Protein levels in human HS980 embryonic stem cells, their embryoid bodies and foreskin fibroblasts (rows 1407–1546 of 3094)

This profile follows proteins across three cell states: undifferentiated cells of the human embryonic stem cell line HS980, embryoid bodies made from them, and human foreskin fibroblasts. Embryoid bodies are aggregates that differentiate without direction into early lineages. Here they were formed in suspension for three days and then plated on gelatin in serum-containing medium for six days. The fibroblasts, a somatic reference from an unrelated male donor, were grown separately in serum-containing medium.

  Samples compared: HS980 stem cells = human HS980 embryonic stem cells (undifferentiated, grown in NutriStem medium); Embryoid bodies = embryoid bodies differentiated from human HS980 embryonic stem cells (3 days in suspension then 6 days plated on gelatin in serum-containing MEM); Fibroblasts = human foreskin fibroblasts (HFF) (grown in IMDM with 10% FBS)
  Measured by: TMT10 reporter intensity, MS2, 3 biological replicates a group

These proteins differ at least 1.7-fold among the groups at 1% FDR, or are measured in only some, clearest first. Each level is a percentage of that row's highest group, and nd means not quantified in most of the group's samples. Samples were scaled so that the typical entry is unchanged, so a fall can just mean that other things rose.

{"Gene name": "PPP3CA", "Description": "Protein phosphatase 3 catalytic subunit alpha", "HS980 stem cells": 48, "Embryoid bodies": 47, "Fibroblasts": 100}
{"Gene name": "PIK3R1", "Description": "Phosphatidylinositol 3-kinase regulatory subunit alpha", "HS980 stem cells": 41, "Embryoid bodies": 66, "Fibroblasts": 100}
{"Gene name": "FBXO5", "Description": "F-box only protein 5", "HS980 stem cells": 100, "Embryoid bodies": 43, "Fibroblasts": 49}
{"Gene name": "HLA-B", "Description": "HLA class I histocompatibility antigen, B alpha chain", "HS980 stem cells": 45, "Embryoid bodies": 38, "Fibroblasts": 100}
{"Gene name": "KCTD18", "Description": "BTB/POZ domain-containing protein KCTD18", "HS980 stem cells": 37, "Embryoid bodies": 51, "Fibroblasts": 100}
{"Gene name": "RFX5", "Description": "DNA-binding protein RFX5", "HS980 stem cells": 42, "Embryoid bodies": 80, "Fibroblasts": 100}
{"Gene name": "KATNAL1", "Description": "Katanin p60 ATPase-containing subunit A-like 1", "HS980 stem cells": 42, "Embryoid bodies": 39, "Fibroblasts": 100}
{"Gene name": "DECR1", "Description": "2,4-dienoyl-CoA reductase [(3E)-enoyl-CoA-producing], mitochondrial", "HS980 stem cells": 46, "Embryoid bodies": 65, "Fibroblasts": 100}
{"Gene name": "CECR2", "Description": "Chromatin remodeling regulator CECR2", "HS980 stem cells": 100, "Embryoid bodies": 59, "Fibroblasts": 46}
{"Gene name": "STON2", "Description": "Stonin-2", "HS980 stem cells": 68, "Embryoid bodies": 100, "Fibroblasts": 46}
{"Gene name": "DPYSL4", "Description": "Dihydropyrimidinase-related protein 4", "HS980 stem cells": 100, "Embryoid bodies": 47, "Fibroblasts": 48}
{"Gene name": "MLKL", "Description": "Mixed lineage kinase domain-like protein", "HS980 stem cells": 76, "Embryoid bodies": 42, "Fibroblasts": 100}
{"Gene name": "CALD1", "Description": "Caldesmon", "HS980 stem cells": 42, "Embryoid bodies": 80, "Fibroblasts": 100}
{"Gene name": "CNTNAP1", "Description": "Contactin-associated protein 1", "HS980 stem cells": 29, "Embryoid bodies": 33, "Fibroblasts": 100}
{"Gene name": "PSME1", "Description": "Proteasome activator complex subunit 1", "HS980 stem cells": 47, "Embryoid bodies": 85, "Fibroblasts": 100}
{"Gene name": "MB", "Description": "Myoglobin", "HS980 stem cells": 37, "Embryoid bodies": 88, "Fibroblasts": 100}
{"Gene name": "CES2", "Description": "Cocaine esterase", "HS980 stem cells": 41, "Embryoid bodies": 55, "Fibroblasts": 100}
{"Gene name": "GINS4", "Description": "DNA replication complex GINS protein SLD5", "HS980 stem cells": 100, "Embryoid bodies": 72, "Fibroblasts": 46}
{"Gene name": "TRIM14", "Description": "Tripartite motif-containing protein 14", "HS980 stem cells": 60, "Embryoid bodies": 44, "Fibroblasts": 100}
{"Gene name": "SHROOM2", "Description": "Protein Shroom2", "HS980 stem cells": 75, "Embryoid bodies": 100, "Fibroblasts": 46}
{"Gene name": "TSTD1", "Description": "Thiosulfate:glutathione sulfurtransferase", "HS980 stem cells": 44, "Embryoid bodies": 100, "Fibroblasts": 34}
{"Gene name": "TMEM59", "Description": "Transmembrane protein 59", "HS980 stem cells": 41, "Embryoid bodies": 41, "Fibroblasts": 100}
{"Gene name": "STAT2", "Description": "Signal transducer and activator of transcription 2", "HS980 stem cells": 46, "Embryoid bodies": 79, "Fibroblasts": 100}
{"Gene name": "CBS", "Description": "Cystathionine beta-synthase", "HS980 stem cells": 100, "Embryoid bodies": 84, "Fibroblasts": 47}
{"Gene name": "MAN1A2", "Description": "Mannosyl-oligosaccharide 1,2-alpha-mannosidase IB", "HS980 stem cells": 46, "Embryoid bodies": 100, "Fibroblasts": 80}
{"Gene name": "OSBPL9", "Description": "Oxysterol-binding protein-related protein 9", "HS980 stem cells": 46, "Embryoid bodies": 100, "Fibroblasts": 44}
{"Gene name": "SUN2", "Description": "SUN domain-containing protein 2", "HS980 stem cells": 43, "Embryoid bodies": 74, "Fibroblasts": 100}
{"Gene name": "CRTAP", "Description": "Cartilage-associated protein", "HS980 stem cells": 47, "Embryoid bodies": 48, "Fibroblasts": 100}
{"Gene name": "SLC7A4", "Description": "Cationic amino acid transporter 4", "HS980 stem cells": 37, "Embryoid bodies": 100, "Fibroblasts": 44}
{"Gene name": "HAL", "Description": "Histidine ammonia-lyase", "HS980 stem cells": 40, "Embryoid bodies": 77, "Fibroblasts": 100}
{"Gene name": "RRM2", "Description": "Ribonucleoside-diphosphate reductase subunit M2", "HS980 stem cells": 100, "Embryoid bodies": 46, "Fibroblasts": 57}
{"Gene name": "GLUL", "Description": "Glutamine synthetase", "HS980 stem cells": 100, "Embryoid bodies": 47, "Fibroblasts": 66}
{"Gene name": "TXNRD2", "Description": "Thioredoxin reductase 2, mitochondrial", "HS980 stem cells": 44, "Embryoid bodies": 44, "Fibroblasts": 100}
{"Gene name": "CTSA", "Description": "Lysosomal protective protein", "HS980 stem cells": 39, "Embryoid bodies": 67, "Fibroblasts": 100}
{"Gene name": "TJP2", "Description": "Tight junction protein 2", "HS980 stem cells": 55, "Embryoid bodies": 100, "Fibroblasts": 47}
{"Gene name": "CRYL1", "Description": "Lambda-crystallin homolog", "HS980 stem cells": 44, "Embryoid bodies": 100, "Fibroblasts": 85}
{"Gene name": "SPRYD7", "Description": "SPRY domain-containing protein 7", "HS980 stem cells": 35, "Embryoid bodies": 57, "Fibroblasts": 100}
{"Gene name": "USE1", "Description": "Vesicle transport protein USE1", "HS980 stem cells": 44, "Embryoid bodies": 55, "Fibroblasts": 100}
{"Gene name": "INSR", "Description": "Insulin receptor", "HS980 stem cells": 92, "Embryoid bodies": 100, "Fibroblasts": 47}
{"Gene name": "RFLNA", "Description": "Refilin-A", "HS980 stem cells": 48, "Embryoid bodies": 100, "Fibroblasts": 40}
{"Gene name": "EPPK1", "Description": "Epiplakin", "HS980 stem cells": 85, "Embryoid bodies": 100, "Fibroblasts": 47}
{"Gene name": "ZMYM2", "Description": "Zinc finger MYM-type protein 2", "HS980 stem cells": 100, "Embryoid bodies": 63, "Fibroblasts": 46}
{"Gene name": "FKBP15", "Description": "FK506-binding protein 15", "HS980 stem cells": 46, "Embryoid bodies": 59, "Fibroblasts": 100}
{"Gene name": "EGLN1", "Description": "Egl nine homolog 1", "HS980 stem cells": 45, "Embryoid bodies": 91, "Fibroblasts": 100}
{"Gene name": "ZBTB3", "Description": "Zinc finger and BTB domain-containing protein 3", "HS980 stem cells": 100, "Embryoid bodies": 36, "Fibroblasts": 45}
{"Gene name": "CLSPN", "Description": "Claspin", "HS980 stem cells": 100, "Embryoid bodies": 47, "Fibroblasts": 56}
{"Gene name": "SERPINB1", "Description": "Leukocyte elastase inhibitor", "HS980 stem cells": 47, "Embryoid bodies": 77, "Fibroblasts": 100}
{"Gene name": "CACNA2D1", "Description": "Voltage-dependent calcium channel subunit alpha-2/delta-1", "HS980 stem cells": 56, "Embryoid bodies": 47, "Fibroblasts": 100}
{"Gene name": "MYO6", "Description": "Unconventional myosin-VI", "HS980 stem cells": 47, "Embryoid bodies": 100, "Fibroblasts": 56}
{"Gene name": "MDFIC", "Description": "MyoD family inhibitor domain-containing protein", "HS980 stem cells": 38, "Embryoid bodies": 44, "Fibroblasts": 100}
{"Gene name": "POLD3", "Description": "DNA polymerase delta subunit 3", "HS980 stem cells": 100, "Embryoid bodies": 79, "Fibroblasts": 46}
{"Gene name": "AKT1S1", "Description": "Proline-rich AKT1 substrate 1", "HS980 stem cells": 45, "Embryoid bodies": 40, "Fibroblasts": 100}
{"Gene name": "DNAJC6", "Description": "Auxilin", "HS980 stem cells": 37, "Embryoid bodies": 100, "Fibroblasts": 62}
{"Gene name": "FABP5", "Description": "Fatty acid-binding protein 5", "HS980 stem cells": 100, "Embryoid bodies": 82, "Fibroblasts": 45}
{"Gene name": "LGALS8", "Description": "Galectin-8", "HS980 stem cells": 45, "Embryoid bodies": 68, "Fibroblasts": 100}
{"Gene name": "HIP1", "Description": "Huntingtin-interacting protein 1", "HS980 stem cells": 62, "Embryoid bodies": 47, "Fibroblasts": 100}
{"Gene name": "HSD17B11", "Description": "Estradiol 17-beta-dehydrogenase 11", "HS980 stem cells": 44, "Embryoid bodies": 74, "Fibroblasts": 100}
{"Gene name": "DCUN1D5", "Description": "DCN1-like protein 5", "HS980 stem cells": 100, "Embryoid bodies": 75, "Fibroblasts": 44}
{"Gene name": "TMEM192", "Description": "Transmembrane protein 192", "HS980 stem cells": 41, "Embryoid bodies": 61, "Fibroblasts": 100}
{"Gene name": "MAP7D1", "Description": "MAP7 domain-containing protein 1", "HS980 stem cells": 47, "Embryoid bodies": 57, "Fibroblasts": 100}
{"Gene name": "STIM1", "Description": "Stromal interaction molecule 1", "HS980 stem cells": 42, "Embryoid bodies": 62, "Fibroblasts": 100}
{"Gene name": "PLEKHG3", "Description": "Pleckstrin homology domain-containing family G member 3", "HS980 stem cells": 91, "Embryoid bodies": 100, "Fibroblasts": 46}
{"Gene name": "OLFM2", "Description": "Noelin-2", "HS980 stem cells": 100, "Embryoid bodies": 35, "Fibroblasts": 37}
{"Gene name": "ARL8B", "Description": "ADP-ribosylation factor-like protein 8B", "HS980 stem cells": 47, "Embryoid bodies": 73, "Fibroblasts": 100}
{"Gene name": "AKT1", "Description": "RAC-alpha serine/threonine-protein kinase", "HS980 stem cells": 42, "Embryoid bodies": 64, "Fibroblasts": 100}
{"Gene name": "ARPC4", "Description": "Actin-related protein 2/3 complex subunit 4", "HS980 stem cells": 47, "Embryoid bodies": 60, "Fibroblasts": 100}
{"Gene name": "ZNF281", "Description": "Zinc finger protein 281", "HS980 stem cells": 100, "Embryoid bodies": 49, "Fibroblasts": 46}
{"Gene name": "MINDY3", "Description": "Ubiquitin carboxyl-terminal hydrolase MINDY-3", "HS980 stem cells": 48, "Embryoid bodies": 88, "Fibroblasts": 100}
{"Gene name": "RUNX1", "Description": "Runt-related transcription factor 1", "HS980 stem cells": 44, "Embryoid bodies": 60, "Fibroblasts": 100}
{"Gene name": "RASSF1", "Description": "Ras association domain-containing protein 1", "HS980 stem cells": 39, "Embryoid bodies": 56, "Fibroblasts": 100}
{"Gene name": "NDFIP1", "Description": "NEDD4 family-interacting protein 1", "HS980 stem cells": 49, "Embryoid bodies": 43, "Fibroblasts": 100}
{"Gene name": "UBASH3B", "Description": "Ubiquitin-associated and SH3 domain-containing protein B", "HS980 stem cells": 32, "Embryoid bodies": 73, "Fibroblasts": 100}
{"Gene name": "TECPR2", "Description": "Tectonin beta-propeller repeat-containing protein 2", "HS980 stem cells": 46, "Embryoid bodies": 68, "Fibroblasts": 100}
{"Gene name": "TAOK1", "Description": "Serine/threonine-protein kinase TAO1", "HS980 stem cells": 47, "Embryoid bodies": 59, "Fibroblasts": 100}
{"Gene name": "IL1RAP", "Description": "Interleukin-1 receptor accessory protein", "HS980 stem cells": 31, "Embryoid bodies": 51, "Fibroblasts": 100}
{"Gene name": "GPAM", "Description": "Glycerol-3-phosphate acyltransferase 1, mitochondrial", "HS980 stem cells": 40, "Embryoid bodies": 65, "Fibroblasts": 100}
{"Gene name": "DBNL", "Description": "Drebrin-like protein", "HS980 stem cells": 47, "Embryoid bodies": 64, "Fibroblasts": 100}
{"Gene name": "TARS1", "Description": "Threonine--tRNA ligase 1, cytoplasmic", "HS980 stem cells": 100, "Embryoid bodies": 54, "Fibroblasts": 47}
{"Gene name": "KIF5B", "Description": "Kinesin-1 heavy chain", "HS980 stem cells": 47, "Embryoid bodies": 55, "Fibroblasts": 100}
{"Gene name": "SULF2", "Description": "Extracellular sulfatase Sulf-2", "HS980 stem cells": 48, "Embryoid bodies": 100, "Fibroblasts": 43}
{"Gene name": "MCM3", "Description": "DNA replication licensing factor MCM3", "HS980 stem cells": 100, "Embryoid bodies": 73, "Fibroblasts": 47}
{"Gene name": "MOB3A", "Description": "MOB kinase activator 3A", "HS980 stem cells": 47, "Embryoid bodies": 81, "Fibroblasts": 100}
{"Gene name": "RCOR1", "Description": "REST corepressor 1", "HS980 stem cells": 56, "Embryoid bodies": 100, "Fibroblasts": 47}
{"Gene name": "POU2F1", "Description": "POU domain, class 2, transcription factor 1", "HS980 stem cells": 100, "Embryoid bodies": 92, "Fibroblasts": 47}
{"Gene name": "CYLD", "Description": "Ubiquitin carboxyl-terminal hydrolase CYLD", "HS980 stem cells": 48, "Embryoid bodies": 47, "Fibroblasts": 100}
{"Gene name": "HSPB2", "Description": "Heat shock protein beta-2", "HS980 stem cells": 66, "Embryoid bodies": 38, "Fibroblasts": 100}
{"Gene name": "GOPC", "Description": "Golgi-associated PDZ and coiled-coil motif-containing protein", "HS980 stem cells": 47, "Embryoid bodies": 65, "Fibroblasts": 100}
{"Gene name": "TMEM97", "Description": "Sigma intracellular receptor 2", "HS980 stem cells": 100, "Embryoid bodies": 77, "Fibroblasts": 42}
{"Gene name": "BPTF", "Description": "Nucleosome-remodeling factor subunit BPTF", "HS980 stem cells": 100, "Embryoid bodies": 76, "Fibroblasts": 47}
{"Gene name": "PXYLP1", "Description": "2-phosphoxylose phosphatase 1", "HS980 stem cells": 45, "Embryoid bodies": 54, "Fibroblasts": 100}
{"Gene name": "CNNM2", "Description": "Metal transporter CNNM2", "HS980 stem cells": 56, "Embryoid bodies": 100, "Fibroblasts": 41}
{"Gene name": "HPCAL1/HPCA", "Description": "Hippocalcin-like protein 1", "HS980 stem cells": 46, "Embryoid bodies": 72, "Fibroblasts": 100}
{"Gene name": "CES1", "Description": "Liver carboxylesterase 1", "HS980 stem cells": 60, "Embryoid bodies": 100, "Fibroblasts": 40}
{"Gene name": "MMAB", "Description": "Corrinoid adenosyltransferase MMAB", "HS980 stem cells": 100, "Embryoid bodies": 63, "Fibroblasts": 43}
{"Gene name": "B3GNT2", "Description": "N-acetyllactosaminide beta-1,3-N-acetylglucosaminyltransferase 2", "HS980 stem cells": 64, "Embryoid bodies": 100, "Fibroblasts": 45}
{"Gene name": "PHGDH", "Description": "D-3-phosphoglycerate dehydrogenase", "HS980 stem cells": 100, "Embryoid bodies": 93, "Fibroblasts": 48}
{"Gene name": "SYDE1", "Description": "Rho GTPase-activating protein SYDE1", "HS980 stem cells": 54, "Embryoid bodies": 40, "Fibroblasts": 100}
{"Gene name": "BPNT2", "Description": "Golgi-resident adenosine 3',5'-bisphosphate 3'-phosphatase", "HS980 stem cells": 48, "Embryoid bodies": 52, "Fibroblasts": 100}
{"Gene name": "MSRA", "Description": "Mitochondrial peptide methionine sulfoxide reductase", "HS980 stem cells": 48, "Embryoid bodies": 53, "Fibroblasts": 100}
{"Gene name": "HMMR", "Description": "Hyaluronan mediated motility receptor", "HS980 stem cells": 100, "Embryoid bodies": 48, "Fibroblasts": 48}
{"Gene name": "RTKN2", "Description": "Rhotekin-2", "HS980 stem cells": 100, "Embryoid bodies": 61, "Fibroblasts": 43}
{"Gene name": "TCIRG1", "Description": "V-type proton ATPase 116 kDa subunit a 3", "HS980 stem cells": 47, "Embryoid bodies": 57, "Fibroblasts": 100}
{"Gene name": "CEBPD", "Description": "CCAAT/enhancer-binding protein delta", "HS980 stem cells": 38, "Embryoid bodies": 84, "Fibroblasts": 100}
{"Gene name": "VGLL1", "Description": "Transcription cofactor vestigial-like protein 1", "HS980 stem cells": 35, "Embryoid bodies": 100, "Fibroblasts": 37}
{"Gene name": "GLT8D1", "Description": "Glycosyltransferase 8 domain-containing protein 1", "HS980 stem cells": 39, "Embryoid bodies": 50, "Fibroblasts": 100}
{"Gene name": "CAPN5", "Description": "Calpain-5", "HS980 stem cells": 56, "Embryoid bodies": 47, "Fibroblasts": 100}
{"Gene name": "EPB41", "Description": "Protein 4.1", "HS980 stem cells": 100, "Embryoid bodies": 88, "Fibroblasts": 48}
{"Gene name": "SLC33A1", "Description": "Acetyl-coenzyme A transporter 1", "HS980 stem cells": 46, "Embryoid bodies": 55, "Fibroblasts": 100}
{"Gene name": "CSGALNACT2", "Description": "Chondroitin sulfate N-acetylgalactosaminyltransferase 2", "HS980 stem cells": 44, "Embryoid bodies": 37, "Fibroblasts": 100}
{"Gene name": "CRYBG2", "Description": "Beta/gamma crystallin domain-containing protein 2", "HS980 stem cells": 47, "Embryoid bodies": 100, "Fibroblasts": 49}
{"Gene name": "CCDC18", "Description": "Coiled-coil domain-containing protein 18", "HS980 stem cells": 40, "Embryoid bodies": 54, "Fibroblasts": 100}
{"Gene name": "PGM2", "Description": "Phosphopentomutase", "HS980 stem cells": 47, "Embryoid bodies": 100, "Fibroblasts": 78}
{"Gene name": "ZNF813", "Description": "Zinc finger protein 813", "HS980 stem cells": 99, "Embryoid bodies": 100, "Fibroblasts": 46}
{"Gene name": "RAB9A", "Description": "Ras-related protein Rab-9A", "HS980 stem cells": 75, "Embryoid bodies": 100, "Fibroblasts": 44}
{"Gene name": "HEPH", "Description": "Hephaestin", "HS980 stem cells": 54, "Embryoid bodies": 100, "Fibroblasts": 48}
{"Gene name": "FBXW2", "Description": "F-box/WD repeat-containing protein 2", "HS980 stem cells": 87, "Embryoid bodies": 100, "Fibroblasts": 39}
{"Gene name": "IMPA2", "Description": "Inositol monophosphatase 2", "HS980 stem cells": 97, "Embryoid bodies": 100, "Fibroblasts": 48}
{"Gene name": "ZFP36L2", "Description": "mRNA decay activator protein ZFP36L2", "HS980 stem cells": 47, "Embryoid bodies": 56, "Fibroblasts": 100}
{"Gene name": "NSF", "Description": "Vesicle-fusing ATPase", "HS980 stem cells": 48, "Embryoid bodies": 57, "Fibroblasts": 100}
{"Gene name": "CDCA2", "Description": "Cell division cycle-associated protein 2", "HS980 stem cells": 100, "Embryoid bodies": 48, "Fibroblasts": 49}
{"Gene name": "MTHFD2", "Description": "Bifunctional methylenetetrahydrofolate dehydrogenase/cyclohydrolase, mitochondrial", "HS980 stem cells": 100, "Embryoid bodies": 47, "Fibroblasts": 61}
{"Gene name": "ZFAND6", "Description": "AN1-type zinc finger protein 6", "HS980 stem cells": 100, "Embryoid bodies": 68, "Fibroblasts": 45}
{"Gene name": "SH3RF1", "Description": "E3 ubiquitin-protein ligase SH3RF1", "HS980 stem cells": 47, "Embryoid bodies": 53, "Fibroblasts": 100}
{"Gene name": "H2AZ2/H2AZ1", "Description": "Histone H2A.V", "HS980 stem cells": 100, "Embryoid bodies": 77, "Fibroblasts": 47}
{"Gene name": "KIF2C", "Description": "Kinesin-like protein KIF2C", "HS980 stem cells": 100, "Embryoid bodies": 53, "Fibroblasts": 48}
{"Gene name": "MYL12A/MYL12B", "Description": "Myosin regulatory light chain 12A", "HS980 stem cells": 47, "Embryoid bodies": 77, "Fibroblasts": 100}
{"Gene name": "FMR1", "Description": "Fragile X messenger ribonucleoprotein 1", "HS980 stem cells": 57, "Embryoid bodies": 100, "Fibroblasts": 47}
{"Gene name": "ARHGAP1", "Description": "Rho GTPase-activating protein 1", "HS980 stem cells": 47, "Embryoid bodies": 65, "Fibroblasts": 100}
{"Gene name": "RRBP1", "Description": "Ribosome-binding protein 1", "HS980 stem cells": 48, "Embryoid bodies": 56, "Fibroblasts": 100}
{"Gene name": "CBX3", "Description": "Chromobox protein homolog 3", "HS980 stem cells": 85, "Embryoid bodies": 100, "Fibroblasts": 45}
{"Gene name": "KIN", "Description": "DNA/RNA-binding protein KIN17", "HS980 stem cells": 100, "Embryoid bodies": 73, "Fibroblasts": 47}
{"Gene name": "KLHL4", "Description": "Kelch-like protein 4", "HS980 stem cells": 100, "Embryoid bodies": 58, "Fibroblasts": 42}
{"Gene name": "F11", "Description": "Coagulation factor XI", "HS980 stem cells": 32, "Embryoid bodies": 70, "Fibroblasts": 100}
{"Gene name": "RTN4", "Description": "Reticulon-4", "HS980 stem cells": 56, "Embryoid bodies": 48, "Fibroblasts": 100}
{"Gene name": "AGPAT4", "Description": "1-acyl-sn-glycerol-3-phosphate acyltransferase delta", "HS980 stem cells": 91, "Embryoid bodies": 100, "Fibroblasts": 48}
{"Gene name": "LYAR", "Description": "Cell growth-regulating nucleolar protein", "HS980 stem cells": 100, "Embryoid bodies": 67, "Fibroblasts": 47}
{"Gene name": "ME1", "Description": "NADP-dependent malic enzyme", "HS980 stem cells": 59, "Embryoid bodies": 47, "Fibroblasts": 100}
{"Gene name": "TBC1D2B", "Description": "TBC1 domain family member 2B", "HS980 stem cells": 46, "Embryoid bodies": 45, "Fibroblasts": 100}
{"Gene name": "FKBP14", "Description": "Peptidyl-prolyl cis-trans isomerase FKBP14", "HS980 stem cells": 39, "Embryoid bodies": 37, "Fibroblasts": 100}
{"Gene name": "RARRES2", "Description": "Retinoic acid receptor responder protein 2", "HS980 stem cells": 64, "Embryoid bodies": 100, "Fibroblasts": 45}